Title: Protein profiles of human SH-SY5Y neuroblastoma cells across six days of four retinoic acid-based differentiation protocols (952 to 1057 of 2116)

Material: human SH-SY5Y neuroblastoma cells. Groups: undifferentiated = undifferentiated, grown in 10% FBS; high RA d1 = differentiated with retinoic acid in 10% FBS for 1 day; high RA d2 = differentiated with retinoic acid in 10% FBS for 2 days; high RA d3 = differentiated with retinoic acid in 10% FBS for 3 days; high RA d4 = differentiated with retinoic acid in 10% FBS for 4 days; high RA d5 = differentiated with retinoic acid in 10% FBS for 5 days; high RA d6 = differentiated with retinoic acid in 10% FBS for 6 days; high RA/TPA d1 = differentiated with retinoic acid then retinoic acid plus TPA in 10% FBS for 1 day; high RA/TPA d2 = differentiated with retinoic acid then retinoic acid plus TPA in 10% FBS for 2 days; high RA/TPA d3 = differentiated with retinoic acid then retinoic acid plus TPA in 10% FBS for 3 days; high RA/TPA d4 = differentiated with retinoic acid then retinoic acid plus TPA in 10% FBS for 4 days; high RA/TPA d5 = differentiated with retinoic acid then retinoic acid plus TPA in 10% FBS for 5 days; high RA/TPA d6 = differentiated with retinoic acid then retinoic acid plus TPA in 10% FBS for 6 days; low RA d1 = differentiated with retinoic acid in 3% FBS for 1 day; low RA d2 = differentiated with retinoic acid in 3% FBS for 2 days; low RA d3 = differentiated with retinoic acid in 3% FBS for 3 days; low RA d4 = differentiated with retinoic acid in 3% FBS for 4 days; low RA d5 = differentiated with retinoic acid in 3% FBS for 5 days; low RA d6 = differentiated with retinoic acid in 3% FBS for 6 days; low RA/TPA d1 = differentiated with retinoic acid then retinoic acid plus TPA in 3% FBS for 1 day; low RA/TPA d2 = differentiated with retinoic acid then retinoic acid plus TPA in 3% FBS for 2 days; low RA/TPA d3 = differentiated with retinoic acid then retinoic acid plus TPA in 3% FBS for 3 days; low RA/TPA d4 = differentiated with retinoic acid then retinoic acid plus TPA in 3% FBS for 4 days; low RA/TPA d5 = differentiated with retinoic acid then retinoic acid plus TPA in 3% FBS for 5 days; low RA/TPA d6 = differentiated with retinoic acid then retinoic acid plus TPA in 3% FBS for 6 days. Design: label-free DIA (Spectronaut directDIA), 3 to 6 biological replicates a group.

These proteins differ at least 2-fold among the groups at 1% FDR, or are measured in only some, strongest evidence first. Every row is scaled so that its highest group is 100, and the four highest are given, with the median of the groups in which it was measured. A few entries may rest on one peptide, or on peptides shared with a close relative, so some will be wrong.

{"gene": "CBR3", "protein_name": "Carbonyl reductase [NADPH] 3", "levels": "high RA/TPA d4 (100), high RA/TPA d5 (80), low RA/TPA d6 (78), high RA/TPA d6 (70), median of 25 (37)"}
{"gene": "NDUFB7", "protein_name": "NADH dehydrogenase [ubiquinone] 1 beta subcomplex subunit 7", "levels": "high RA d6 (100), low RA d6 (89), high RA d3 (80), high RA/TPA d2 (70), median of 25 (49)"}
{"gene": "SLC18A3", "protein_name": "Vesicular acetylcholine transporter", "levels": "high RA d6 (100), low RA/TPA d5 (93), low RA/TPA d6 (89), high RA/TPA d6 (86), median of 25 (53)"}
{"gene": "SEC11A", "protein_name": "Signal peptidase complex catalytic subunit SEC11A", "levels": "high RA d3 (100), low RA d2 (66), high RA/TPA d6 (65), high RA/TPA d5 (62), median of 25 (48)"}
{"gene": "SLC25A6", "protein_name": "ADP/ATP translocase 3", "levels": "high RA d6 (100), high RA/TPA d5 (89), high RA d4 (85), high RA d3 (85), median of 25 (68)"}
{"gene": "TENM4", "protein_name": "Teneurin-4", "levels": "high RA/TPA d6 (100), high RA d6 (86), low RA/TPA d6 (77), low RA/TPA d5 (73), median of 25 (53)"}
{"gene": "CCDC86", "protein_name": "Coiled-coil domain-containing protein 86", "levels": "high RA d1 (100), high RA/TPA d4 (99), undifferentiated (92), low RA/TPA d4 (91), median of 25 (54)"}
{"gene": "DNTTIP2", "protein_name": "Deoxynucleotidyltransferase terminal-interacting protein 2", "levels": "undifferentiated (100), high RA d1 (88), high RA d5 (85), low RA d1 (83), median of 25 (62)"}
{"gene": "CASP3", "protein_name": "Caspase-3", "levels": "high RA/TPA d5 (100), low RA/TPA d6 (95), high RA/TPA d4 (95), low RA/TPA d5 (89), median of 25 (68)"}
{"gene": "NDUFC2", "protein_name": "NADH dehydrogenase [ubiquinone] 1 subunit C2", "levels": "high RA d6 (100), low RA d2 (95), low RA d6 (92), low RA d3 (89), median of 25 (73)"}
{"gene": "H1-0", "protein_name": "Histone H1.0", "levels": "low RA/TPA d6 (100), high RA d4 (100), low RA d3 (89), low RA/TPA d5 (87), median of 25 (73)"}
{"gene": "VDAC3", "protein_name": "Non-selective voltage-gated ion channel VDAC3", "levels": "high RA d3 (100), low RA d1 (61), high RA/TPA d2 (54), high RA/TPA d1 (48), median of 25 (26)"}
{"gene": "PEPD", "protein_name": "Xaa-Pro dipeptidase", "levels": "undifferentiated (100), high RA/TPA d1 (97), high RA d4 (89), low RA/TPA d1 (88), median of 25 (76)"}
{"gene": "PTGR2", "protein_name": "Prostaglandin reductase 2", "levels": "low RA/TPA d6 (100), low RA/TPA d3 (91), high RA/TPA d6 (88), low RA/TPA d4 (84), median of 25 (69)"}
{"gene": "HTT", "protein_name": "Huntingtin", "levels": "low RA/TPA d6 (100), high RA/TPA d6 (96), low RA d6 (91), high RA/TPA d5 (90), median of 25 (76)"}
{"gene": "BRI3BP", "protein_name": "BRI3-binding protein", "levels": "high RA d3 (100), high RA d6 (52), low RA d6 (36), high RA d2 (34), median of 25 (19)"}
{"gene": "DDB2", "protein_name": "DNA damage-binding protein 2", "levels": "high RA/TPA d6 (100), high RA/TPA d5 (59), high RA d5 (49), high RA/TPA d4 (48), median of 25 (29)"}
{"gene": "DNAJC19", "protein_name": "Mitochondrial import inner membrane translocase subunit TIM14", "levels": "high RA d6 (100), low RA d6 (95), high RA/TPA d6 (86), high RA d4 (85), median of 25 (71)"}
{"gene": "SQSTM1", "protein_name": "Sequestosome-1", "levels": "high RA d4 (100), low RA/TPA d1 (96), high RA/TPA d1 (92), high RA/TPA d4 (91), median of 25 (65)"}
{"gene": "RAP1A", "protein_name": "Ras-related protein Rap-1A", "levels": "high RA d3 (100), high RA d6 (96), low RA d2 (78), low RA d5 (74), median of 25 (54)"}
{"gene": "ABLIM1", "protein_name": "Actin-binding LIM protein 1", "levels": "low RA/TPA d1 (100), high RA d1 (96), undifferentiated (91), low RA d2 (83), median of 25 (68)"}
{"gene": "LMAN2L", "protein_name": "VIP36-like protein", "levels": "high RA d6 (100), low RA d6 (94), high RA d3 (79), high RA d5 (63), median of 25 (43)"}
{"gene": "ECE1", "protein_name": "Endothelin-converting enzyme 1", "levels": "undifferentiated (100), low RA d5 (94), low RA/TPA d2 (93), high RA/TPA d1 (92), median of 25 (67)"}
{"gene": "UTP25", "protein_name": "U3 small nucleolar RNA-associated protein 25 homolog", "levels": "undifferentiated (100), high RA d1 (89), low RA d1 (82), high RA/TPA d4 (74), median of 25 (56)"}
{"gene": "CCNA2", "protein_name": "Cyclin-A2", "levels": "high RA d1 (100), high RA/TPA d1 (86), low RA d5 (76), low RA d4 (69), median of 24 (46)"}
{"gene": "CEP128", "protein_name": "Centrosomal protein of 128 kDa", "levels": "undifferentiated (100), high RA/TPA d3 (87), high RA/TPA d4 (76), high RA/TPA d2 (68), median of 24 (41)"}
{"gene": "KBTBD11", "protein_name": "Kelch repeat and BTB domain-containing protein 11", "levels": "low RA/TPA d6 (100), low RA/TPA d5 (86), low RA d6 (81), low RA/TPA d3 (76), median of 25 (67)"}
{"gene": "RPS3A", "protein_name": "Small ribosomal subunit protein eS1", "levels": "undifferentiated (100), low RA/TPA d2 (75), high RA/TPA d4 (74), high RA d1 (70), median of 25 (61)"}
{"gene": "DHRS7", "protein_name": "Dehydrogenase/reductase SDR family member 7", "levels": "high RA d3 (100), high RA/TPA d6 (84), high RA d6 (77), low RA d6 (74), median of 25 (26)"}
{"gene": "ADAM9", "protein_name": "Disintegrin and metalloproteinase domain-containing protein 9", "levels": "high RA d6 (100), high RA d5 (85), high RA d3 (68), high RA d2 (67), median of 25 (42)"}
{"gene": "PIGT", "protein_name": "GPI-anchor transamidase component PIGT", "levels": "high RA/TPA d6 (100), high RA/TPA d5 (83), high RA d6 (81), high RA d5 (77), median of 25 (48)"}
{"gene": "TRMT112", "protein_name": "Multifunctional methyltransferase subunit TRM112-like protein", "levels": "high RA/TPA d1 (100), undifferentiated (96), low RA/TPA d4 (90), low RA/TPA d1 (86), median of 25 (64)"}
{"gene": "XXYLT1", "protein_name": "Xyloside xylosyltransferase 1", "levels": "high RA d3 (100), high RA d6 (73), high RA d5 (51), low RA d2 (48), median of 25 (31)"}
{"gene": "C11orf98", "protein_name": "Uncharacterized protein C11orf98", "levels": "undifferentiated (100), high RA d4 (97), high RA/TPA d1 (91), low RA/TPA d1 (83), median of 25 (64)"}
{"gene": "GLG1", "protein_name": "Golgi apparatus protein 1", "levels": "high RA d6 (100), high RA d5 (71), high RA d2 (69), low RA d2 (62), median of 25 (53)"}
{"gene": "KIF2C", "protein_name": "Kinesin-like protein KIF2C", "levels": "high RA d1 (100), low RA d5 (98), high RA d6 (96), high RA/TPA d1 (88), median of 25 (77)"}
{"gene": "H3-7", "protein_name": "Histone H3-7", "levels": "low RA d1 (100), low RA/TPA d1 (85), high RA d3 (85), high RA/TPA d1 (84), median of 25 (62)"}
{"gene": "INPP1", "protein_name": "Inositol polyphosphate 1-phosphatase", "levels": "low RA d5 (100), low RA d4 (68), low RA/TPA d6 (68), low RA/TPA d5 (58), median of 18 (49)"}
{"gene": "RPS29", "protein_name": "Small ribosomal subunit protein uS14", "levels": "undifferentiated (100), high RA/TPA d4 (85), high RA d1 (82), high RA/TPA d1 (81), median of 25 (68)"}
{"gene": "TMEM119", "protein_name": "Transmembrane protein 119", "levels": "low RA d5 (100), low RA d3 (99), high RA/TPA d2 (97), low RA/TPA d1 (95), median of 25 (76)"}
{"gene": "GLT8D1", "protein_name": "Glycosyltransferase 8 domain-containing protein 1", "levels": "high RA d6 (100), high RA d2 (80), high RA d3 (73), low RA d2 (68), median of 25 (43)"}
{"gene": "COX17", "protein_name": "Cytochrome c oxidase copper chaperone", "levels": "high RA d6 (100), high RA/TPA d3 (97), high RA/TPA d6 (94), high RA/TPA d5 (93), median of 25 (59)"}
{"gene": "CSTB", "protein_name": "Cystatin-B", "levels": "low RA/TPA d1 (100), low RA d4 (70), low RA/TPA d3 (62), high RA/TPA d1 (59), median of 25 (38)"}
{"gene": "TMEM97", "protein_name": "Sigma intracellular receptor 2", "levels": "high RA d3 (100), low RA d3 (67), low RA d6 (60), high RA d6 (45), median of 25 (23)"}
{"gene": "TOP2B", "protein_name": "DNA topoisomerase 2-beta", "levels": "high RA/TPA d6 (100), high RA d3 (89), high RA d5 (77), high RA d6 (76), median of 25 (43)"}
{"gene": "RDH14", "protein_name": "Retinol dehydrogenase 14", "levels": "high RA d6 (100), high RA d3 (99), high RA/TPA d6 (90), low RA d6 (86), median of 25 (60)"}
{"gene": "OGFOD3", "protein_name": "2-oxoglutarate and iron-dependent oxygenase domain-containing protein 3", "levels": "high RA/TPA d6 (100), low RA/TPA d6 (89), high RA/TPA d5 (82), high RA d6 (71), median of 25 (52)"}
{"gene": "EPHB4", "protein_name": "Ephrin type-B receptor 4", "levels": "high RA d6 (100), high RA d3 (73), high RA d1 (69), high RA/TPA d2 (69), median of 25 (47)"}
{"gene": "EHBP1L1", "protein_name": "EH domain-binding protein 1-like protein 1", "levels": "high RA/TPA d5 (100), high RA d5 (91), high RA/TPA d6 (88), high RA/TPA d3 (88), median of 25 (73)"}
{"gene": "ASAH1", "protein_name": "Acid ceramidase", "levels": "high RA d6 (100), low RA d6 (97), low RA/TPA d6 (82), high RA/TPA d6 (79), median of 25 (65)"}
{"gene": "ERO1A", "protein_name": "ERO1-like protein alpha", "levels": "high RA/TPA d6 (100), high RA d6 (85), high RA/TPA d5 (83), low RA/TPA d6 (83), median of 25 (63)"}
{"gene": "CYB561", "protein_name": "Transmembrane ascorbate-dependent reductase CYB561", "levels": "high RA d5 (100), high RA d6 (100), low RA d6 (98), low RA d5 (79), median of 25 (59)"}
{"gene": "OSBPL3", "protein_name": "Oxysterol-binding protein-related protein 3", "levels": "high RA/TPA d6 (100), low RA/TPA d6 (71), high RA/TPA d3 (67), low RA/TPA d2 (65), median of 25 (45)"}
{"gene": "DMAC2L", "protein_name": "ATP synthase subunit s, mitochondrial", "levels": "high RA d4 (100), high RA d6 (94), low RA d4 (94), low RA/TPA d3 (93), median of 25 (71)"}
{"gene": "ANXA11", "protein_name": "Annexin A11", "levels": "low RA d3 (100), low RA/TPA d6 (98), high RA d3 (97), high RA/TPA d2 (95), median of 25 (83)"}
{"gene": "KLHL13", "protein_name": "Kelch-like protein 13", "levels": "high RA/TPA d4 (100), high RA d4 (94), high RA d5 (85), high RA/TPA d1 (83), median of 25 (65)"}
{"gene": "CBL", "protein_name": "E3 ubiquitin-protein ligase CBL", "levels": "high RA/TPA d4 (100), high RA/TPA d5 (99), low RA/TPA d4 (93), low RA/TPA d6 (85), median of 25 (71)"}
{"gene": "ATP8A1", "protein_name": "Phospholipid-transporting ATPase IA", "levels": "low RA d6 (100), high RA d6 (89), low RA/TPA d6 (80), high RA/TPA d6 (80), median of 25 (56)"}
{"gene": "APMAP", "protein_name": "Adipocyte plasma membrane-associated protein", "levels": "high RA/TPA d6 (100), low RA/TPA d6 (100), high RA/TPA d5 (90), low RA/TPA d4 (88), median of 25 (77)"}
{"gene": "NME6", "protein_name": "Nucleoside diphosphate kinase 6", "levels": "high RA d6 (100), high RA/TPA d6 (97), high RA/TPA d5 (87), low RA d6 (82), median of 25 (58)"}
{"gene": "SERINC1", "protein_name": "Serine incorporator 1", "levels": "high RA/TPA d5 (100), high RA/TPA d6 (96), high RA/TPA d4 (89), low RA/TPA d4 (86), median of 25 (67)"}
{"gene": "RPS17", "protein_name": "Small ribosomal subunit protein eS17", "levels": "undifferentiated (100), high RA d3 (91), low RA d1 (81), high RA/TPA d2 (74), median of 25 (65)"}
{"gene": "CKS2", "protein_name": "Cyclin-dependent kinases regulatory subunit 2", "levels": "high RA d1 (100), low RA d5 (57), low RA d1 (56), high RA/TPA d1 (48), median of 25 (34)"}
{"gene": "STX16", "protein_name": "Syntaxin-16", "levels": "high RA/TPA d6 (100), high RA/TPA d5 (76), low RA/TPA d6 (74), low RA/TPA d5 (73), median of 25 (52)"}
{"gene": "GEM", "protein_name": "GTP-binding protein GEM", "levels": "high RA/TPA d4 (100), low RA/TPA d4 (36), high RA/TPA d6 (21), high RA/TPA d5 (15)"}
{"gene": "RPL8", "protein_name": "Large ribosomal subunit protein uL2", "levels": "undifferentiated (100), low RA/TPA d1 (79), low RA/TPA d2 (78), high RA/TPA d1 (75), median of 25 (63)"}
{"gene": "ALKBH5", "protein_name": "RNA demethylase ALKBH5", "levels": "high RA d2 (100), high RA d3 (85), high RA d1 (65), low RA d3 (62), median of 25 (53)"}
{"gene": "PDCD5", "protein_name": "Programmed cell death protein 5", "levels": "undifferentiated (100), high RA/TPA d1 (97), low RA d1 (85), low RA/TPA d1 (82), median of 25 (73)"}
{"gene": "CFAP36", "protein_name": "Cilia- and flagella-associated protein 36", "levels": "low RA d3 (100), high RA/TPA d3 (89), high RA d3 (84), low RA/TPA d3 (81), median of 24 (45)"}
{"gene": "GPC6", "protein_name": "Glypican-6", "levels": "high RA d3 (100), high RA/TPA d2 (96), high RA/TPA d1 (93), high RA d6 (82), median of 25 (52)"}
{"gene": "SNX3", "protein_name": "Sorting nexin-3", "levels": "undifferentiated (100), high RA d4 (91), high RA d1 (84), low RA/TPA d4 (83), median of 25 (72)"}
{"gene": "AUH", "protein_name": "Methylglutaconyl-CoA hydratase, mitochondrial", "levels": "high RA/TPA d6 (100), low RA/TPA d6 (100), low RA/TPA d5 (92), high RA d4 (88), median of 25 (64)"}
{"gene": "P3H1", "protein_name": "Prolyl 3-hydroxylase 1", "levels": "high RA/TPA d6 (100), high RA/TPA d5 (87), high RA d6 (84), low RA/TPA d6 (80), median of 25 (63)"}
{"gene": "ANKZF1", "protein_name": "tRNA endonuclease ANKZF1", "levels": "low RA d3 (100), high RA d2 (98), low RA/TPA d2 (85), high RA/TPA d3 (80), median of 25 (47)"}
{"gene": "RPH3A", "protein_name": "Rabphilin-3A", "levels": "high RA d6 (100), low RA d6 (95), undifferentiated (86), low RA d5 (67), median of 25 (42)"}
{"gene": "POLA1", "protein_name": "DNA polymerase alpha catalytic subunit", "levels": "high RA d1 (100), low RA d6 (94), high RA d2 (84), undifferentiated (81), median of 25 (54)"}
{"gene": "KIF23", "protein_name": "Kinesin-like protein KIF23", "levels": "low RA d6 (100), high RA d6 (97), high RA/TPA d5 (85), low RA d5 (85), median of 25 (63)"}
{"gene": "TOR3A", "protein_name": "Torsin-3A", "levels": "low RA d1 (100), undifferentiated (92), low RA/TPA d1 (90), high RA/TPA d1 (86), median of 25 (67)"}
{"gene": "FKBP8", "protein_name": "Peptidyl-prolyl cis-trans isomerase FKBP8", "levels": "high RA d6 (100), low RA d2 (90), high RA d3 (90), high RA/TPA d2 (90), median of 25 (70)"}
{"gene": "DHCR24", "protein_name": "Delta(24)-sterol reductase", "levels": "high RA d3 (100), low RA d2 (91), low RA d1 (88), low RA d6 (82), median of 25 (43)"}
{"gene": "NAXE", "protein_name": "NAD(P)H-hydrate epimerase", "levels": "low RA/TPA d6 (100), low RA/TPA d3 (93), high RA/TPA d6 (92), low RA/TPA d5 (90), median of 25 (77)"}
{"gene": "GOLGA2", "protein_name": "Golgin subfamily A member 2", "levels": "high RA d6 (100), high RA/TPA d5 (92), high RA d4 (85), high RA d5 (83), median of 25 (66)"}
{"gene": "DST", "protein_name": "Dystonin", "levels": "high RA/TPA d5 (100), high RA/TPA d6 (92), high RA d6 (91), high RA d5 (91), median of 25 (71)"}
{"gene": "ILKAP", "protein_name": "Integrin-linked kinase-associated serine/threonine phosphatase 2C", "levels": "undifferentiated (100), high RA d1 (94), high RA/TPA d4 (93), high RA/TPA d1 (86), median of 25 (77)"}
{"gene": "SET", "protein_name": "Protein SET", "levels": "undifferentiated (100), low RA/TPA d2 (93), low RA d4 (93), high RA/TPA d4 (93), median of 25 (80)"}
{"gene": "MCMBP", "protein_name": "Mini-chromosome maintenance complex-binding protein", "levels": "undifferentiated (100), high RA/TPA d4 (85), high RA d1 (82), high RA/TPA d1 (81), median of 25 (66)"}
{"gene": "RPL28", "protein_name": "Large ribosomal subunit protein eL28", "levels": "undifferentiated (100), low RA/TPA d1 (80), high RA d1 (76), low RA/TPA d2 (75), median of 25 (60)"}
{"gene": "EIF4B", "protein_name": "Eukaryotic translation initiation factor 4B", "levels": "undifferentiated (100), low RA/TPA d1 (78), low RA d1 (77), high RA/TPA d1 (75), median of 25 (65)"}
{"gene": "ZC2HC1A", "protein_name": "Zinc finger C2HC domain-containing protein 1A", "levels": "high RA/TPA d6 (100), low RA/TPA d5 (98), low RA/TPA d6 (96), high RA/TPA d4 (93), median of 25 (73)"}
{"gene": "GLCCI1", "protein_name": "Glucocorticoid-induced transcript 1 protein", "levels": "undifferentiated (100), low RA/TPA d6 (89), low RA/TPA d5 (80), low RA/TPA d3 (75), median of 25 (60)"}
{"gene": "EMC3", "protein_name": "ER membrane protein complex subunit 3", "levels": "high RA d6 (100), low RA d6 (97), high RA d3 (89), high RA/TPA d6 (81), median of 25 (52)"}
{"gene": "SIPA1L1", "protein_name": "Signal-induced proliferation-associated 1-like protein 1", "levels": "high RA/TPA d6 (100), high RA/TPA d5 (83), low RA/TPA d6 (82), low RA/TPA d5 (80), median of 25 (53)"}
{"gene": "CNNM3", "protein_name": "Metal transporter CNNM3", "levels": "low RA d6 (100), high RA d6 (81), high RA/TPA d6 (75), high RA d3 (71), median of 25 (58)"}
{"gene": "ABHD11", "protein_name": "sn-1-specific diacylglycerol lipase ABHD11", "levels": "high RA d6 (100), low RA/TPA d6 (85), high RA d4 (79), low RA/TPA d3 (78), median of 25 (66)"}
{"gene": "FECH", "protein_name": "Ferrochelatase, mitochondrial", "levels": "high RA d6 (100), high RA d3 (77), high RA d4 (71), high RA/TPA d6 (70), median of 25 (58)"}
{"gene": "HAUS6", "protein_name": "HAUS augmin-like complex subunit 6", "levels": "high RA/TPA d1 (100), high RA d1 (93), undifferentiated (87), high RA d3 (80), median of 25 (66)"}
{"gene": "PIGS", "protein_name": "GPI-anchor transamidase component PIGS", "levels": "low RA/TPA d6 (100), high RA/TPA d6 (89), high RA d3 (87), high RA/TPA d2 (81), median of 25 (64)"}
{"gene": "NME4", "protein_name": "Nucleoside diphosphate kinase, mitochondrial", "levels": "low RA/TPA d1 (100), high RA d6 (97), high RA/TPA d1 (96), low RA d2 (93), median of 25 (76)"}
{"gene": "UQCC1", "protein_name": "Ubiquinol-cytochrome c reductase complex assembly factor 1", "levels": "high RA d6 (100), low RA d6 (90), high RA d4 (80), low RA d1 (79), median of 25 (64)"}
{"gene": "FKBP11", "protein_name": "Peptidyl-prolyl cis-trans isomerase FKBP11", "levels": "high RA d3 (100), high RA/TPA d6 (96), high RA d6 (88), high RA d1 (58), median of 23 (32)"}
{"gene": "WAS", "protein_name": "Actin nucleation-promoting factor WAS", "levels": "high RA/TPA d6 (100), low RA/TPA d6 (96), high RA/TPA d5 (90), high RA/TPA d4 (89), median of 25 (57)"}
{"gene": "GATAD2A", "protein_name": "Transcriptional repressor p66-alpha", "levels": "high RA d1 (100), undifferentiated (93), high RA d5 (90), low RA d1 (83), median of 25 (67)"}
{"gene": "SLC25A5", "protein_name": "ADP/ATP translocase 2", "levels": "high RA d6 (100), high RA/TPA d2 (94), high RA d3 (92), high RA d4 (92), median of 25 (67)"}
{"gene": "CLGN", "protein_name": "Calmegin", "levels": "high RA d3 (100), high RA d1 (91), low RA d6 (90), high RA d6 (58), median of 25 (45)"}
{"gene": "NOL10", "protein_name": "Nucleolar protein 10", "levels": "undifferentiated (100), high RA d1 (77), high RA/TPA d6 (74), high RA d5 (70), median of 25 (56)"}
{"gene": "CNTNAP5", "protein_name": "Contactin-associated protein-like 5", "levels": "high RA d6 (100), low RA d6 (99), low RA d5 (96), low RA/TPA d2 (69), median of 23 (40)"}